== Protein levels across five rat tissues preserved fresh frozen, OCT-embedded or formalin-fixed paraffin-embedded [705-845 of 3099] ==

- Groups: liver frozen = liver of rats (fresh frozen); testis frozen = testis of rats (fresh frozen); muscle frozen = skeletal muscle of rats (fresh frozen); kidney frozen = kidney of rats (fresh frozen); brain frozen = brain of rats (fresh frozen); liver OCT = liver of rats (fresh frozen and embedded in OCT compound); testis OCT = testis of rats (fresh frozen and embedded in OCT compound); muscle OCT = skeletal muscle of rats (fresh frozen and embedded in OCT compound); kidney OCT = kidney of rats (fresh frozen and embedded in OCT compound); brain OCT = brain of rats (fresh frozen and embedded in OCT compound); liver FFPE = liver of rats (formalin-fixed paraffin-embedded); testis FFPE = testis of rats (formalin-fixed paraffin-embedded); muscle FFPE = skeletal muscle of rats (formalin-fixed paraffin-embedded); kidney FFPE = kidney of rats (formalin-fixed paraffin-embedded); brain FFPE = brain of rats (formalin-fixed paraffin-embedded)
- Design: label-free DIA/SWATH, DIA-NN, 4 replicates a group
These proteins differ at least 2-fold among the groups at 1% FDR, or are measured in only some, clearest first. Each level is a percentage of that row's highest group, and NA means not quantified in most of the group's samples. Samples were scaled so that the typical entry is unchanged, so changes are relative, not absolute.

Gene	liver frozen	testis frozen	muscle frozen	kidney frozen	brain frozen	liver OCT	testis OCT	muscle OCT	kidney OCT	brain OCT	liver FFPE	testis FFPE	muscle FFPE	kidney FFPE	brain FFPE
Hsd17b11	39	21	10	10	10	100	30	NA	16	11	42	17	NA	7	9
Ppp1ca/Ppp1cb/Ppp1cc	16	75	56	36	82	23	96	65	38	98	28	100	69	42	90
Cds2	9	22	NA	4	45	11	12	NA	6	43	13	21	NA	NA	100
Atp6v1f	7	14	NA	75	98	6	14	7	57	100	NA	12	NA	34	57
Cyp2d10	25	NA	NA	NA	NA	68	NA	NA	5	NA	100	NA	NA	10	NA
Pls3	55	11	31	50	60	100	10	6	55	34	66	8	36	45	46
Anp32a	47	45	38	92	47	67	55	34	100	74	22	21	10	37	40
Pdxp	4	10	NA	4	52	4	8	NA	4	56	5	17	NA	7	100
Rala	7	18	17	13	92	7	17	10	12	100	5	13	NA	12	76
Rpl10	52	25	20	22	14	40	20	11	19	12	100	40	30	31	22
Manf	100	90	NA	19	16	75	84	NA	17	14	16	32	NA	NA	NA
Slc1a3	NA	<1	NA	NA	51	NA	<1	NA	NA	100	NA	NA	NA	NA	40
Nid1	NA	21	100	50	13	NA	19	68	46	10	NA	17	35	43	11
Ugt2b1	100	5	NA	10	NA	74	7	NA	7	6	28	<1	NA	1	NA
Rpsa	55	30	18	22	14	40	26	16	21	15	100	58	37	39	26
Fahd2a	50	12	24	100	47	57	14	13	91	49	48	16	13	76	41
Aoc3	NA	41	46	11	NA	12	55	100	7	11	15	90	80	24	11
Rpl4	54	28	17	21	13	41	26	16	20	13	100	49	36	30	23
Psmb9	60	13	12	8	8	48	15	NA	6	NA	100	15	NA	12	11
Scrn1	NA	16	NA	8	100	NA	27	NA	3	90	NA	15	NA	NA	92
Serpinh1	27	28	84	100	21	24	32	69	80	21	8	19	36	34	35
Enpep	12	6	NA	84	22	9	NA	NA	97	60	13	NA	NA	100	18
Por	73	15	9	30	24	100	18	6	30	24	97	19	NA	27	21
Svip	NA	8	NA	5	100	NA	7	16	NA	57	NA	NA	NA	NA	29
Arpc2	27	15	15	39	58	30	15	15	38	100	25	16	17	34	50
Ctsb	28	17	9	100	17	22	12	10	62	16	20	10	7	44	14
Rps9	36	25	9	29	19	55	31	21	28	22	100	59	36	39	25
Dynll2	29	69	58	21	100	16	42	NA	18	98	4	16	NA	5	25
Fbp1	63	11	NA	100	NA	76	10	NA	77	NA	98	11	NA	62	3
Prdx2	21	42	29	29	100	24	44	37	28	68	17	31	29	34	46
Emb	12	100	NA	29	52	4	91	NA	36	50	NA	75	NA	53	52
Prkag1	31	6	100	22	19	40	8	48	22	26	36	7	NA	18	13
Sult2a6	100	NA	NA	NA	NA	3	NA	NA	NA	32	1	NA	NA	NA	NA
Csrp1	15	67	27	57	100	23	48	11	70	72	21	28	18	47	63
Ppp5c	11	80	46	24	70	16	82	100	25	81	24	96	61	29	78
Nampt	71	24	100	40	27	89	23	98	36	25	52	17	95	28	9
Clu	16	100	26	23	28	19	93	NA	36	38	18	62	NA	32	22
Cul5	13	67	67	25	44	17	60	100	19	44	17	59	64	15	35
Gsta2	100	NA	NA	4	NA	94	NA	NA	7	NA	61	NA	NA	6	NA
Mesd	25	100	NA	29	18	19	92	NA	31	14	16	64	NA	25	16
Rpl18	42	24	14	20	11	38	24	17	18	15	100	62	40	38	25
Lypla1	65	44	51	100	16	78	38	49	68	14	63	24	26	37	15
Creld2	16	100	NA	6	NA	9	61	NA	6	NA	NA	25	NA	NA	NA
Arl6ip5	24	21	95	21	51	25	19	97	23	61	18	16	100	14	37
Atp2a1	NA	NA	70	NA	NA	NA	<1	100	NA	NA	NA	NA	60	NA	NA
Dpysl3	2	23	13	9	100	3	19	NA	8	51	8	20	NA	12	71
P20762	19	27	NA	29	7	30	72	100	42	10	28	13	NA	25	NA
Gda	45	40	22	15	51	34	37	25	16	100	41	38	25	23	63
Gpat3	8	5	47	23	30	13	6	NA	76	18	NA	NA	NA	100	NA
Cdc42bpb	1	2	7	2	3	2	1	3	2	3	2	<1	100	2	3
Sirpa	1	NA	NA	<1	55	NA	NA	NA	NA	100	NA	NA	NA	NA	41
Gnaq	7	6	6	14	66	NA	3	NA	14	77	5	5	NA	19	100
Camk2g	NA	11	42	4	83	NA	8	47	5	100	NA	6	34	NA	41
Aldh1a3	NA	2	NA	3	NA	3	1	NA	3	NA	2	NA	100	NA	NA
Acp2	66	24	NA	100	20	83	30	NA	87	19	97	33	NA	56	17
Rpl13a	50	27	18	21	12	51	27	20	24	16	100	57	48	37	24
Ppp4r1	7	74	NA	13	53	10	65	NA	7	NA	11	100	NA	12	11
Tmed2	100	78	51	37	21	60	52	10	36	19	81	75	NA	52	27
Mt-nd5	18	10	100	54	58	24	13	80	53	54	NA	NA	NA	15	14
Cbs	76	49	NA	31	9	73	NA	NA	32	16	100	NA	NA	34	15
Snrpb/Snrpn	14	42	NA	23	17	20	47	NA	18	20	46	100	15	58	56
Wdr77	NA	65	NA	11	22	12	68	26	15	24	17	100	29	15	46
Slc44a1	NA	1	NA	3	24	NA	2	NA	3	16	NA	NA	100	NA	7
Phka1	NA	NA	30	NA	4	NA	NA	100	<1	4	NA	NA	86	NA	10
Bzw2	NA	11	62	11	12	4	11	100	7	18	NA	8	NA	NA	NA
H1-1	5	100	NA	5	1	NA	74	NA	3	1	1	55	NA	NA	NA
Lgals5	44	16	8	20	33	13	7	NA	12	13	6	8	NA	100	34
Mtarc2	71	29	6	90	26	100	39	NA	72	34	59	25	15	40	17
Crip1	17	63	100	54	16	16	60	73	47	22	NA	16	29	15	NA
Mylk2	14	12	55	20	57	22	23	100	17	70	22	13	76	NA	23
Pfkfb3/Pfkfb1/Pfkfb4/…	17	29	47	14	14	52	22	68	10	13	86	54	100	NA	16
Cct5	31	98	21	27	38	34	100	20	24	36	35	94	19	21	32
Ca1	96	31	24	29	51	60	19	17	49	42	10	7	NA	100	38
Dbn1	NA	8	NA	4	45	NA	8	NA	4	100	NA	9	NA	NA	58
Auh	24	4	19	41	100	43	4	19	37	71	58	5	20	46	97
Ctsh	37	23	NA	100	NA	27	29	NA	97	NA	12	10	NA	27	NA
Nudc	28	100	23	17	32	23	84	NA	15	30	22	64	NA	11	27
Plbd1	100	31	16	NA	NA	37	31	22	4	NA	40	37	NA	NA	NA
Nap1l4	19	100	85	21	55	14	84	72	26	59	14	66	65	18	52
Prps1	37	54	37	14	63	26	37	16	16	74	21	47	31	19	100
Rab11b	32	67	21	100	84	33	65	28	83	99	36	63	23	67	65
Ube2v2	31	45	59	32	100	32	51	83	30	79	34	41	55	23	56
Ccdc91	3	48	NA	7	9	5	43	100	7	10	41	48	NA	8	11
Kif2a	NA	34	NA	10	100	10	43	NA	14	100	NA	35	NA	13	55
Rbmx	30	47	14	40	41	24	43	NA	31	43	50	93	21	64	100
Rps23	45	24	17	22	12	49	30	16	23	18	100	58	35	33	24
Pnpo	92	13	NA	71	73	100	18	NA	73	51	92	18	NA	46	52
Ugt1a1	42	8	NA	20	NA	100	18	NA	28	NA	36	19	NA	17	NA
Coro1a	6	3	NA	15	34	5	3	NA	18	100	8	5	NA	22	58
Acaca	67	26	NA	9	26	98	27	NA	10	26	100	42	49	22	31
Vcl	50	100	100	89	25	46	92	77	84	23	40	67	70	66	29
Gpt	31	9	72	NA	9	78	11	69	NA	11	100	NA	59	NA	12
Sh3gl2	NA	1	NA	2	82	NA	NA	NA	<1	100	NA	NA	NA	NA	69
Psph	20	14	NA	98	34	47	13	NA	100	34	76	22	NA	93	59
Nefh	NA	NA	3	NA	100	NA	4	2	NA	31	NA	34	NA	NA	31
Stip1	42	100	42	27	73	34	98	35	28	55	18	61	18	17	42
Ptpn11	23	25	51	16	100	23	24	73	17	82	35	31	81	31	91
Rps28	45	22	22	23	14	45	29	14	22	16	100	43	20	28	20
Ruvbl1	12	86	10	13	14	12	79	NA	13	17	16	100	NA	18	23
Stim1	21	64	54	12	22	28	78	100	13	16	21	41	54	NA	17
Cyp2e1	100	NA	NA	21	7	77	NA	NA	11	69	59	NA	NA	11	NA
Cct4	30	98	17	23	36	32	100	19	23	35	26	77	17	18	28
Rmdn1	30	16	94	100	16	35	17	82	80	18	18	NA	NA	41	19
Ppp1cb	23	24	100	23	46	14	22	50	24	47	15	23	74	27	50
Hnrnpf	32	89	12	27	11	27	78	21	28	12	37	100	NA	32	16
Rpl15	54	29	18	24	14	49	29	18	25	16	100	65	54	47	29
Rhob	NA	3	NA	4	100	NA	4	37	6	85	NA	4	NA	NA	33
Gnmt	100	4	NA	6	NA	47	NA	NA	2	4	44	30	NA	3	9
Dpp3	70	42	NA	44	44	86	41	22	47	51	100	40	10	35	45
Ctsz	59	7	NA	17	9	36	10	NA	14	16	100	9	NA	24	14
Pklr	13	2	1	2	NA	32	3	100	5	3	45	1	68	7	3
Rab7a	63	43	37	100	87	52	41	36	87	99	46	26	29	46	62
Pck1	6	3	100	60	NA	21	2	6	34	NA	18	NA	NA	21	NA
Mustn1	NA	3	100	NA	NA	NA	2	20	NA	NA	NA	2	48	NA	NA
Gusb	71	6	NA	22	11	57	8	NA	23	NA	100	12	NA	25	11
Tpm3	14	9	74	20	15	9	8	14	15	16	11	12	100	25	16
Carhsp1	100	78	NA	28	30	88	70	NA	29	16	70	49	NA	16	19
Lrrc59	100	23	NA	21	16	72	23	10	16	11	56	13	NA	8	7
Bcan	NA	NA	NA	3	71	NA	NA	NA	NA	84	NA	NA	NA	NA	100
Mapt	NA	1	9	6	73	2	3	7	8	100	NA	NA	6	3	27
Taldo1	66	32	26	95	59	83	29	16	100	59	71	22	26	81	55
Slc25a1	81	22	NA	45	26	100	23	NA	37	19	34	9	NA	14	7
Qdpr	70	16	18	49	100	89	13	22	37	71	59	8	14	22	55
Ambp	57	19	NA	100	25	43	16	13	62	NA	74	14	NA	60	NA
Mlycd	59	12	33	51	22	68	9	NA	54	19	100	13	NA	91	25
Decr2	36	2	NA	100	NA	44	NA	NA	84	NA	53	4	NA	67	5
Pacc1	NA	82	NA	4	NA	NA	55	NA	NA	NA	NA	100	NA	NA	NA
Haao	55	NA	5	42	45	87	NA	NA	72	NA	100	NA	NA	58	NA
Prdx1	98	42	29	81	27	100	41	28	52	18	60	29	23	42	16
Echdc3	77	7	16	21	NA	100	6	NA	35	NA	98	9	NA	60	NA
Ndrg2	47	4	100	NA	86	39	4	64	12	51	26	3	40	15	54
Rps5	51	27	20	28	17	45	30	14	23	18	100	54	46	41	29
Lss	70	13	100	11	13	32	12	NA	9	8	56	22	NA	19	20
Hint1	49	100	82	77	67	61	93	89	67	59	27	47	38	27	29
Tmod2	NA	NA	62	5	47	59	NA	100	5	50	46	NA	47	NA	29
Myo1d	11	10	NA	28	100	13	10	NA	35	50	14	13	NA	34	47
Arhgdia	39	35	32	47	100	34	28	31	46	83	28	22	21	34	49
Alcam	37	4	NA	6	31	16	5	NA	6	37	16	6	100	9	31
B0BNC9	21	11	NA	100	NA	30	8	NA	93	40	39	7	NA	88	NA
Chchd6	NA	89	NA	24	100	15	77	NA	18	80	14	73	NA	17	73
Lactb2	47	11	15	74	11	50	12	31	100	14	41	21	17	69	18